Phosphorylation sites in Staphylococcus aureus USA300 JE2 Stk1 and Stp1 transposon mutants compared with a control mutant [1-169 of 679]

Stk1 (also called PknB) is the only reported eukaryotic-type serine/threonine kinase of S. aureus USA300, and Stp1 is the phosphatase that removes the phosphates it adds; this study's data, however, suggest that further, unknown Ser/Thr kinases also act in S. aureus. Transposon insertion mutants disrupting either gene, and a control mutant disrupted in the unrelated surface protein gene sdrE, were grown overnight in Todd Hewitt broth with erythromycin. Phosphopeptides from whole-cell digests were enriched by Fe3+-IMAC and quantified label-free. Sites that rise when the phosphatase is missing and fall when the kinase is missing are candidate Stk1 substrates.

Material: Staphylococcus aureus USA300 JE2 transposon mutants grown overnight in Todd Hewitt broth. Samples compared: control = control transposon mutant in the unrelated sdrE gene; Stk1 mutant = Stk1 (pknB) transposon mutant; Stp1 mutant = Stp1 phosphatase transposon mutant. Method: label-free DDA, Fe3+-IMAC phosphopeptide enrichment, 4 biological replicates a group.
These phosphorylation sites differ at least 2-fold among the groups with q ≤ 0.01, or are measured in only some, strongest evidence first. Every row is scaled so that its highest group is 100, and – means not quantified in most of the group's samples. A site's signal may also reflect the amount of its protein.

rpsE S93 (Small ribosomal subunit protein uS5) [Q2FEQ6]: control = 100, Stk1 mutant = 38, Stp1 mutant = 2; fda S287 (Fructose-bisphosphate aldolase class 1) [Q2FDQ4]: control = 100, Stk1 mutant = 87, Stp1 mutant = 3; rpsT S51 (Small ribosomal subunit protein bS20) [Q2FGD8]: control = 100, Stk1 mutant = 32, Stp1 mutant = 4; mgt T25 (Monofunctional glycosyltransferase) [Q2FFM1]: control = 2, Stk1 mutant = –, Stp1 mutant = 100; SAUSA300_2576 T495 (Phosphotransferase system, fructose-specific IIABC component) [A0A0H2XII5]: control = 2, Stk1 mutant = –, Stp1 mutant = 100; murP S96 (PTS system MurNAc-GlcNAc-specific EIIBC component) [Q2FK70]: control = 6, Stk1 mutant = 4, Stp1 mutant = 100; tuf T65 (Elongation factor Tu) [Q2FJ92]: control = 100, Stk1 mutant = 27, Stp1 mutant = 4; SAUSA300_1856 T123 (DJ-1/PfpI domain-containing protein) [A0A0H2XHR8]: control = 100, Stk1 mutant = 41, Stp1 mutant = 2; HMPREF0776_0237 T156 (Uncharacterized protein) [A0A0E1VNJ7]: control = 100, Stk1 mutant = 20, Stp1 mutant = 5; rpsL T3 (Small ribosomal subunit protein uS12) [Q2FJ95]: control = 100, Stk1 mutant = 35, Stp1 mutant = 3.
lacE S452 (PTS system, lactose-specific IIBC component) [A0A0H2XGH3]: control = 8, Stk1 mutant = 10, Stp1 mutant = 100; SAUSA300_2447 T97 (DUF2188 domain-containing protein) [A0A0H2XE56]: control = 10, Stk1 mutant = 4, Stp1 mutant = 100; SAUSA300_1003 T200 (Uncharacterized protein) [A0A0H2XJD9]: control = 4, Stk1 mutant = 3, Stp1 mutant = 100; rpsJ S47 (Small ribosomal subunit protein uS10) [Q2FEN8]: control = 100, Stk1 mutant = 59, Stp1 mutant = 5; rplB S32 (Large ribosomal subunit protein uL2) [Q2FEP2]: control = 100, Stk1 mutant = 39, Stp1 mutant = 4; SAUSA300_2076 S425 (Putative aldehyde dehydrogenase) [Q2FF06]: control = 97, Stk1 mutant = 100, Stp1 mutant = 11; clpC T251 (ATP-dependent Clp protease ATP-binding subunit ClpC) [Q2FJB5]: control = 100, Stk1 mutant = 37, Stp1 mutant = 7; fda S292 (Fructose-bisphosphate aldolase class 1) [Q2FDQ4]: control = 100, Stk1 mutant = 78, Stp1 mutant = 9; kdpD Y827 (Sensor histidine kinase, KdpD) [A0A0H2XIE2]: control = 24, Stk1 mutant = 100, Stp1 mutant = 9; fba S240 (Fructose bisphosphate aldolase) [A0A0H2XHZ5]: control = 100, Stk1 mutant = 28, Stp1 mutant = 7.
SAUSA300_2076 S469 (Putative aldehyde dehydrogenase) [Q2FF06]: control = 100, Stk1 mutant = 99, Stp1 mutant = 7; pknB T314 (Protein kinase) [A0A0H2XGG5]: control = 6, Stk1 mutant = –, Stp1 mutant = 100; SAUSA300_2132 S26 (UPF0457 protein SAUSA300_2132) [Q2FEV9]: control = 100, Stk1 mutant = 55, Stp1 mutant = 12; rpmD T31 (Large ribosomal subunit protein uL30) [Q2FEQ7]: control = 100, Stk1 mutant = 51, Stp1 mutant = 12; SAUSA300_0259 S132 (PTS system, IIA component) [A0A0H2XE58]: control = 12, Stk1 mutant = 12, Stp1 mutant = 100; dnaJ S366 (Chaperone protein DnaJ) [Q2FGE4]: control = 100, Stk1 mutant = 79, Stp1 mutant = 16; rplC S161 (Large ribosomal subunit protein uL3) [Q2FEN9]: control = 100, Stk1 mutant = 54, Stp1 mutant = 13; dnaK S594 (Chaperone protein DnaK) [Q2FGE3]: control = 100, Stk1 mutant = 67, Stp1 mutant = 15; clfA S51 (Clumping factor A) [A0A0H2XG16]: control = 100, Stk1 mutant = 92, Stp1 mutant = 10; SAUSA300_2447 S122 (DUF2188 domain-containing protein) [A0A0H2XE56]: control = 100, Stk1 mutant = 52, Stp1 mutant = 9.
pnp T675 (Polyribonucleotide nucleotidyltransferase) [Q2FHG4]: control = –, Stk1 mutant = 8, Stp1 mutant = 100; rpmD S11 (Large ribosomal subunit protein uL30) [Q2FEQ7]: control = 100, Stk1 mutant = 33, Stp1 mutant = 10; SAUSA300_2447 S107 (DUF2188 domain-containing protein) [A0A0H2XE56]: control = 100, Stk1 mutant = 43, Stp1 mutant = 11; gnd T463 (6-phosphogluconate dehydrogenase, decarboxylating) [A0A0H2XGG1]: control = 100, Stk1 mutant = 86, Stp1 mutant = 10; tuf S42 (Elongation factor Tu) [Q2FJ92]: control = 100, Stk1 mutant = 63, Stp1 mutant = 15; SAUSA300_1240 T80 (UPF0154 protein SAUSA300_1240) [A0A0H2XFT2]: control = 7, Stk1 mutant = –, Stp1 mutant = 100; SAUSA300_1788 S45 (YtxH domain-containing protein) [A0A0H2XJW7]: control = 100, Stk1 mutant = 42, Stp1 mutant = 17; groES T27 (Co-chaperonin GroES) [Q2FF94]: control = 100, Stk1 mutant = 76, Stp1 mutant = 17; rocD S47 (Ornithine aminotransferase) [A0A0H2XIK4]: control = 100, Stk1 mutant = 86, Stp1 mutant = 12; hup S74 (DNA-binding protein HU) [A0A0H2XF50]: control = 100, Stk1 mutant = 34, Stp1 mutant = 15.
SAUSA300_1560 S8 (Uncharacterized protein) [A0A0H2XIM6]: control = 100, Stk1 mutant = 99, Stp1 mutant = 15; SAUSA300_1684 T73 (Maebl) [A0A0H2XJG9]: control = 25, Stk1 mutant = 14, Stp1 mutant = 100; fda S62 (Fructose-bisphosphate aldolase class 1) [Q2FDQ4]: control = 100, Stk1 mutant = 64, Stp1 mutant = 15; clpC S810 (ATP-dependent Clp protease ATP-binding subunit ClpC) [Q2FJB5]: control = 100, Stk1 mutant = 62, Stp1 mutant = 10; clfA S56 (Clumping factor A) [A0A0H2XG16]: control = 100, Stk1 mutant = 100, Stp1 mutant = 12; clfA S43 (Clumping factor A) [A0A0H2XG16]: control = 84, Stk1 mutant = 100, Stp1 mutant = 11; rplM S105 (Large ribosomal subunit protein uL13) [Q2FES1]: control = 100, Stk1 mutant = 9, Stp1 mutant = –; gyrA S826 (DNA gyrase subunit A) [Q2FKQ0]: control = 95, Stk1 mutant = 100, Stp1 mutant = 13; SAUSA300_1911 T280 (ABC transporter, ATP-binding protein) [A0A0H2XHM2]: control = 13, Stk1 mutant = –, Stp1 mutant = 100; rplX T79 (Large ribosomal subunit protein uL24) [Q2FEQ0]: control = 100, Stk1 mutant = 29, Stp1 mutant = 16.
fhs S13 (Formate--tetrahydrofolate ligase) [Q2FG06]: control = 91, Stk1 mutant = 100, Stp1 mutant = 18; tkt S355 (Transketolase) [A0A0E1VK74]: control = 100, Stk1 mutant = 54, Stp1 mutant = 13; gyrA S824 (DNA gyrase subunit A) [Q2FKQ0]: control = 82, Stk1 mutant = 100, Stp1 mutant = 16; SAUSA300_0822 S21 (Iron-sulfur cluster assembly SufBD family protein SAUSA300_0822) [Q2FIF6]: control = 100, Stk1 mutant = 68, Stp1 mutant = 12; ppaC T105 (Probable manganese-dependent inorganic pyrophosphatase) [Q2FFH6]: control = 13, Stk1 mutant = 13, Stp1 mutant = 100; SAUSA300_1434 T79 (PhiSLT ORF104a-like protein, repressor) [A0A0H2XGJ1]: control = –, Stk1 mutant = 6, Stp1 mutant = 100; SAUSA300_1687 S804 (FtsK/SpoIIIE family protein) [A0A0H2XK12]: control = 100, Stk1 mutant = 86, Stp1 mutant = 20; rpsA S8 (30S ribosomal protein S1) [A0A0H2XIC6]: control = 100, Stk1 mutant = 99, Stp1 mutant = 24; gyrB S407 (DNA gyrase subunit B) [A0A0E1VM98]: control = 100, Stk1 mutant = 85, Stp1 mutant = 20; ebpS S74 (Elastin-binding protein EbpS) [Q2FGW1]: control = 100, Stk1 mutant = 65, Stp1 mutant = 22.
fda S141 (Fructose-bisphosphate aldolase class 1) [Q2FDQ4]: control = 100, Stk1 mutant = 55, Stp1 mutant = 19; ftsZ S362 (Cell division protein FtsZ) [A0A0H2XK58]: control = 100, Stk1 mutant = 74, Stp1 mutant = 25; fba S179 (Fructose bisphosphate aldolase) [A0A0H2XHZ5]: control = 100, Stk1 mutant = 63, Stp1 mutant = 12; SAUSA300_1740 Y31 (DUF4352 domain-containing protein) [A0A0H2XGK8]: control = 31, Stk1 mutant = 100, Stp1 mutant = 16; gap S150 (Glyceraldehyde-3-phosphate dehydrogenase) [A0A0H2XHX6]: control = 100, Stk1 mutant = 86, Stp1 mutant = 14; SAUSA300_1299 T25 (TelA-like protein SAUSA300_1299) [Q2FH32]: control = 23, Stk1 mutant = 15, Stp1 mutant = 100; groEL T44 (Chaperonin GroEL) [Q2FF95]: control = 100, Stk1 mutant = 70, Stp1 mutant = 19; mtlA S111 (PTS system, mannitol specific IIA component) [A0A0H2XGP6]: control = 17, Stk1 mutant = 43, Stp1 mutant = 100; rpmD S33 (Large ribosomal subunit protein uL30) [Q2FEQ7]: control = 100, Stk1 mutant = 47, Stp1 mutant = 17; rpoC S1201 (DNA-directed RNA polymerase subunit beta') [Q2FJ97]: control = 100, Stk1 mutant = 82, Stp1 mutant = 21.
clpC T812 (ATP-dependent Clp protease ATP-binding subunit ClpC) [Q2FJB5]: control = 100, Stk1 mutant = 57, Stp1 mutant = 12; gatB T255 (Aspartyl/glutamyl-tRNA(Asn/Gln) amidotransferase subunit B) [Q2FFJ6]: control = 100, Stk1 mutant = 27, Stp1 mutant = 14; dnaK S475 (Chaperone protein DnaK) [Q2FGE3]: control = 100, Stk1 mutant = 51, Stp1 mutant = 23; rpsD S20 (Small ribosomal subunit protein uS4) [Q2FG18]: control = 100, Stk1 mutant = 51, Stp1 mutant = 12; SAUSA300_2418 S14 (Alkyl hydroperoxide reductase AhpD) [A0A0H2XGT6]: control = 21, Stk1 mutant = 13, Stp1 mutant = 100; ftsZ S326 (Cell division protein FtsZ) [A0A0H2XK58]: control = 100, Stk1 mutant = 85, Stp1 mutant = 18; rplT S42 (Large ribosomal subunit protein bL20) [Q2FG58]: control = 88, Stk1 mutant = 100, Stp1 mutant = 17; SAUSA300_0604 H57 (Hydrolase, alpha/beta hydrolase fold family) [A0A0H2XGC7]: control = 33, Stk1 mutant = 17, Stp1 mutant = 100; hprK S305 (HPr kinase/phosphorylase) [Q2FIN3]: control = 19, Stk1 mutant = 26, Stp1 mutant = 100; SAUSA300_1698 S91 (YtxH domain-containing protein) [A0A0H2XFG6]: control = 93, Stk1 mutant = 100, Stp1 mutant = 18.
rpsM T73 (Small ribosomal subunit protein uS13) [Q2FER3]: control = 100, Stk1 mutant = 56, Stp1 mutant = 17; SAUSA300_1698 T100 (YtxH domain-containing protein) [A0A0H2XFG6]: control = 100, Stk1 mutant = 68, Stp1 mutant = 25; SAUSA300_1684 S265 (Maebl) [A0A0H2XJG9]: control = 100, Stk1 mutant = 67, Stp1 mutant = 25; SAUSA300_0042 H382 (Schlafen AlbA-2 domain-containing protein) [A0A0H2XH92]: control = 14, Stk1 mutant = 39, Stp1 mutant = 100; SAUSA300_1230 T5 (Uncharacterized protein) [A0A0H2XIS0]: control = 7, Stk1 mutant = –, Stp1 mutant = 100; SAUSA300_2132 T54 (UPF0457 protein SAUSA300_2132) [Q2FEV9]: control = 100, Stk1 mutant = 49, Stp1 mutant = 17; SAUSA300_1684 S165 (Maebl) [A0A0H2XJG9]: control = 100, Stk1 mutant = 59, Stp1 mutant = 22; groES S22 (Co-chaperonin GroES) [Q2FF94]: control = 100, Stk1 mutant = 90, Stp1 mutant = 25; rpsI S99 (Small ribosomal subunit protein uS9) [Q2FES2]: control = 100, Stk1 mutant = 44, Stp1 mutant = 25; rpsA T2 (30S ribosomal protein S1) [A0A0H2XIC6]: control = 99, Stk1 mutant = 100, Stp1 mutant = 28.
SAUSA300_0668 T55 (Uncharacterized protein) [A0A0H2XG53]: control = 66, Stk1 mutant = 13, Stp1 mutant = 100; ftsZ S375 (Cell division protein FtsZ) [A0A0H2XK58]: control = 100, Stk1 mutant = 88, Stp1 mutant = 26; ebpS S177 (Elastin-binding protein EbpS) [Q2FGW1]: control = 100, Stk1 mutant = 61, Stp1 mutant = 21; dnaK S66 (Chaperone protein DnaK) [Q2FGE3]: control = 100, Stk1 mutant = 42, Stp1 mutant = 24; SAUSA300_0871 S249 (Uncharacterized protein SAUSA300_0871) [Q2FIA7]: control = 100, Stk1 mutant = –, Stp1 mutant = 13; SAUSA300_1069 S66 (Noncanonical pyrimidine nucleotidase, YjjG family) [A0A0H2XHW4]: control = 100, Stk1 mutant = 97, Stp1 mutant = 22; rpoB T1177 (DNA-directed RNA polymerase subunit beta) [Q2FJ98]: control = 100, Stk1 mutant = 70, Stp1 mutant = 21; SAUSA300_1684 S211 (Maebl) [A0A0H2XJG9]: control = 100, Stk1 mutant = 60, Stp1 mutant = 24; rpsG S83 (Small ribosomal subunit protein uS7) [Q2FJ94]: control = 100, Stk1 mutant = 57, Stp1 mutant = 25; SAUSA300_2447 S133 (DUF2188 domain-containing protein) [A0A0H2XE56]: control = 100, Stk1 mutant = 37, Stp1 mutant = 18.
SAUSA300_1788 S77 (YtxH domain-containing protein) [A0A0H2XJW7]: control = 100, Stk1 mutant = 58, Stp1 mutant = 25; SAUSA300_2492 S190 (Acetyltransferase family protein) [A0A0H2XI29]: control = 100, Stk1 mutant = 82, Stp1 mutant = 22; SAUSA300_1687 S541 (FtsK/SpoIIIE family protein) [A0A0H2XK12]: control = 100, Stk1 mutant = 86, Stp1 mutant = 22; SAUSA300_1652 T11 (UspA domain-containing protein) [A0A0H2XFW2]: control = 100, Stk1 mutant = 36, Stp1 mutant = 19; rplJ S110 (Large ribosomal subunit protein uL10) [Q2FJA1]: control = 100, Stk1 mutant = 22, Stp1 mutant = –; SAUSA300_0995 T113 (Dihydrolipoamide acetyltransferase component of pyruvate dehydrogenase complex) [A0A0H2XJG3]: control = 100, Stk1 mutant = 61, Stp1 mutant = 19; clpC S157 (ATP-dependent Clp protease ATP-binding subunit ClpC) [Q2FJB5]: control = 100, Stk1 mutant = 64, Stp1 mutant = 24; ftsZ T358 (Cell division protein FtsZ) [A0A0H2XK58]: control = 100, Stk1 mutant = 81, Stp1 mutant = 26; nagE S409 (Phosphotransferase system, N-acetylglucosamine-specific IIBC component) [A0A0H2XGN6]: control = 23, Stk1 mutant = 28, Stp1 mutant = 100; rpsK S73 (Small ribosomal subunit protein uS11) [Q2FER4]: control = 100, Stk1 mutant = 47, Stp1 mutant = 12.
SAUSA300_0517 S131 (RNA methyltransferase, TrmH family, group 3) [A0A0H2XIQ1]: control = 100, Stk1 mutant = 95, Stp1 mutant = 28; msrB S95 (Peptide methionine sulfoxide reductase MsrB) [Q2FH15]: control = 100, Stk1 mutant = 33, Stp1 mutant = 13; ebpS S281 (Elastin-binding protein EbpS) [Q2FGW1]: control = 100, Stk1 mutant = 56, Stp1 mutant = 23; groES S29 (Co-chaperonin GroES) [Q2FF94]: control = 100, Stk1 mutant = 99, Stp1 mutant = 29; rplO T67 (Large ribosomal subunit protein uL15) [Q2FEQ8]: control = 100, Stk1 mutant = 62, Stp1 mutant = 14; rplB S223 (Large ribosomal subunit protein uL2) [Q2FEP2]: control = 100, Stk1 mutant = 62, Stp1 mutant = 17; msrB S108 (Peptide methionine sulfoxide reductase MsrB) [Q2FH15]: control = 100, Stk1 mutant = 81, Stp1 mutant = 24; HMPREF0776_0237 T98 (Uncharacterized protein) [A0A0E1VNJ7]: control = 100, Stk1 mutant = 20, Stp1 mutant = 18; rpmA S88 (Large ribosomal subunit protein bL27) [Q2FG82]: control = 100, Stk1 mutant = 11, Stp1 mutant = –; arsR S6 (Transcriptional repressor, ArsR family) [A0A0H2XG84]: control = 94, Stk1 mutant = 100, Stp1 mutant = 28.
fda S259 (Fructose-bisphosphate aldolase class 1) [Q2FDQ4]: control = 100, Stk1 mutant = 66, Stp1 mutant = 8; grpE S35 (Protein GrpE) [Q2FGE2]: control = 100, Stk1 mutant = 65, Stp1 mutant = 17; tuf T390 (Elongation factor Tu) [Q2FJ92]: control = 100, Stk1 mutant = 14, Stp1 mutant = –; SAUSA300_0816 S5 (UPF0337 protein SAUSA300_0816) [Q2FIG2]: control = 100, Stk1 mutant = 26, Stp1 mutant = 19; SAUSA300_0822 S125 (Iron-sulfur cluster assembly SufBD family protein SAUSA300_0822) [Q2FIF6]: control = 100, Stk1 mutant = 94, Stp1 mutant = 18; SAUSA300_1656 T36 (Putative universal stress protein SAUSA300_1656) [Q2FG28]: control = 100, Stk1 mutant = 44, Stp1 mutant = 16; SAUSA300_0816 T22 (UPF0337 protein SAUSA300_0816) [Q2FIG2]: control = 100, Stk1 mutant = 70, Stp1 mutant = 24; kdpD T4 (Sensor histidine kinase, KdpD) [A0A0H2XIE2]: control = 15, Stk1 mutant = 100, Stp1 mutant = 10; SAUSA300_1684 T277 (Maebl) [A0A0H2XJG9]: control = 43, Stk1 mutant = 25, Stp1 mutant = 100; odhB S109 (Dihydrolipoyllysine-residue succinyltransferase component of 2-oxoglutarate dehydrogenase complex) [Q2FH26]: control = 70, Stk1 mutant = 100, Stp1 mutant = 18.
clpC S165 (ATP-dependent Clp protease ATP-binding subunit ClpC) [Q2FJB5]: control = 100, Stk1 mutant = 16, Stp1 mutant = 17; clpC T77 (ATP-dependent Clp protease ATP-binding subunit ClpC) [Q2FJB5]: control = 100, Stk1 mutant = 68, Stp1 mutant = 26; HMPREF0776_2770 S117 (Maebl) [A0A0H2XJG9]: control = 100, Stk1 mutant = 59, Stp1 mutant = 28; cysK T10 (Cysteine synthase) [A0A0H2XFQ3]: control = 100, Stk1 mutant = 78, Stp1 mutant = 19; kdpD S830 (Sensor histidine kinase, KdpD) [A0A0H2XIE2]: control = 26, Stk1 mutant = 100, Stp1 mutant = 20; rpsT S76 (Small ribosomal subunit protein bS20) [Q2FGD8]: control = 100, Stk1 mutant = 14, Stp1 mutant = 10; ebpS S158 (Elastin-binding protein EbpS) [Q2FGW1]: control = 100, Stk1 mutant = 86, Stp1 mutant = 23; nusG T51 (Transcription termination/antitermination protein NusG) [A0A0H2XEI4]: control = 100, Stk1 mutant = 81, Stp1 mutant = 14; SAUSA300_2296 Y34 (Esterase-like protein) [A0A0H2XI37]: control = 69, Stk1 mutant = 22, Stp1 mutant = 100; SAUSA300_2447 S127 (DUF2188 domain-containing protein) [A0A0H2XE56]: control = 100, Stk1 mutant = 41, Stp1 mutant = 27.
deoC S35 (Deoxyribose-phosphate aldolase) [A0A0H2XFP3]: control = 100, Stk1 mutant = 22, Stp1 mutant = –; ebpS S15 (Elastin-binding protein EbpS) [Q2FGW1]: control = 100, Stk1 mutant = 94, Stp1 mutant = 32; SAUSA300_1464 S104 (Dihydrolipoamide acetyltransferase component of pyruvate dehydrogenase complex) [A0A0H2XG76]: control = 100, Stk1 mutant = 64, Stp1 mutant = 16; rpsP S76 (Small ribosomal subunit protein bS16) [Q2FHK0]: control = 100, Stk1 mutant = 49, Stp1 mutant = 23; odhB S168 (Dihydrolipoyllysine-residue succinyltransferase component of 2-oxoglutarate dehydrogenase complex) [Q2FH26]: control = 100, Stk1 mutant = 58, Stp1 mutant = 15; rplK S134 (Large ribosomal subunit protein uL11) [Q2FJA3]: control = 100, Stk1 mutant = 48, Stp1 mutant = 29; clpC T246 (ATP-dependent Clp protease ATP-binding subunit ClpC) [Q2FJB5]: control = 100, Stk1 mutant = 21, Stp1 mutant = –; clpC S676 (ATP-dependent Clp protease ATP-binding subunit ClpC) [Q2FJB5]: control = 100, Stk1 mutant = 43, Stp1 mutant = 21; SAUSA300_1904 S54 (Uncharacterized protein) [A0A0H2XG38]: control = 93, Stk1 mutant = 100, Stp1 mutant = 28; SAUSA300_1684 S192 (Maebl) [A0A0H2XJG9]: control = 100, Stk1 mutant = 89, Stp1 mutant = 31.
rpsA S362 (30S ribosomal protein S1) [A0A0H2XIC6]: control = 100, Stk1 mutant = 91, Stp1 mutant = 21; pknB S162 (Protein kinase) [A0A0H2XGG5]: control = 8, Stk1 mutant = –, Stp1 mutant = 100; gcvT S325 (Aminomethyltransferase) [Q2FGI5]: control = 100, Stk1 mutant = 17, Stp1 mutant = –; clfA S63 (Clumping factor A) [A0A0H2XG16]: control = 100, Stk1 mutant = 98, Stp1 mutant = 19; HMPREF0776_2770 T291 (Maebl) [A0A0H2XJG9]: control = 100, Stk1 mutant = 33, Stp1 mutant = 23; typA T557 (GTP-binding protein) [A0A0H2XFL9]: control = 41, Stk1 mutant = 25, Stp1 mutant = 100; agrA T118 (Accessory protein regulator protein A) [A0A0E1VNV1]: control = 53, Stk1 mutant = 18, Stp1 mutant = 100; SAUSA300_0383 T229 (DNA-binding protein) [A0A0H2XIC4]: control = 17, Stk1 mutant = 17, Stp1 mutant = 100; treP S88 (PTS system, trehalose-specific IIBC component) [A0A0H2XIT5]: control = 27, Stk1 mutant = 62, Stp1 mutant = 100; SAUSA300_2576 T480 (Phosphotransferase system, fructose-specific IIABC component) [A0A0H2XII5]: control = 22, Stk1 mutant = –, Stp1 mutant = 100.
SAUSA300_0383 T205 (DNA-binding protein) [A0A0H2XIC4]: control = 100, Stk1 mutant = 87, Stp1 mutant = 27; ahpF S198 (Alkyl hydroperoxide reductase, subunit F) [A0A0H2XHQ4]: control = 100, Stk1 mutant = 75, Stp1 mutant = 25; ebpS T179 (Elastin-binding protein EbpS) [Q2FGW1]: control = 100, Stk1 mutant = 67, Stp1 mutant = 26; ftsY S40 (Signal recognition particle receptor FtsY) [A0A0H2XJ83]: control = 100, Stk1 mutant = 74, Stp1 mutant = 22; rpsS T77 (Small ribosomal subunit protein uS19) [Q2FEP3]: control = 100, Stk1 mutant = 23, Stp1 mutant = –; SAUSA300_0383 S165 (DNA-binding protein) [A0A0H2XIC4]: control = 100, Stk1 mutant = 48, Stp1 mutant = 25; rocD S153 (Ornithine aminotransferase) [A0A0H2XIK4]: control = 100, Stk1 mutant = 98, Stp1 mutant = 23; SAUSA300_1863 T83 (YtxH domain-containing protein) [A0A0H2XI52]: control = 33, Stk1 mutant = 20, Stp1 mutant = 100; spxH S12 (ClpXP adapter protein SpxH) [Q2FI75]: control = 89, Stk1 mutant = 100, Stp1 mutant = 31.

The kinase's own site pknB T314 was not detected in the Stk1 mutant and was highest in the Stp1 mutant, as expected for autophosphorylation that the phosphatase normally reverses. Sites on several sugar transporters of the phosphotransferase system (murP, lacE and a fructose-specific IIABC) were strongest in the Stp1 mutant. Many ribosomal protein sites (rpsE S93, rpsT S51, rpsL T3) were highest in the control and lowest in the Stp1 mutant. These are site intensities, not corrected for the amount of each protein, and all three strains are transposon mutants rather than wild type.</br>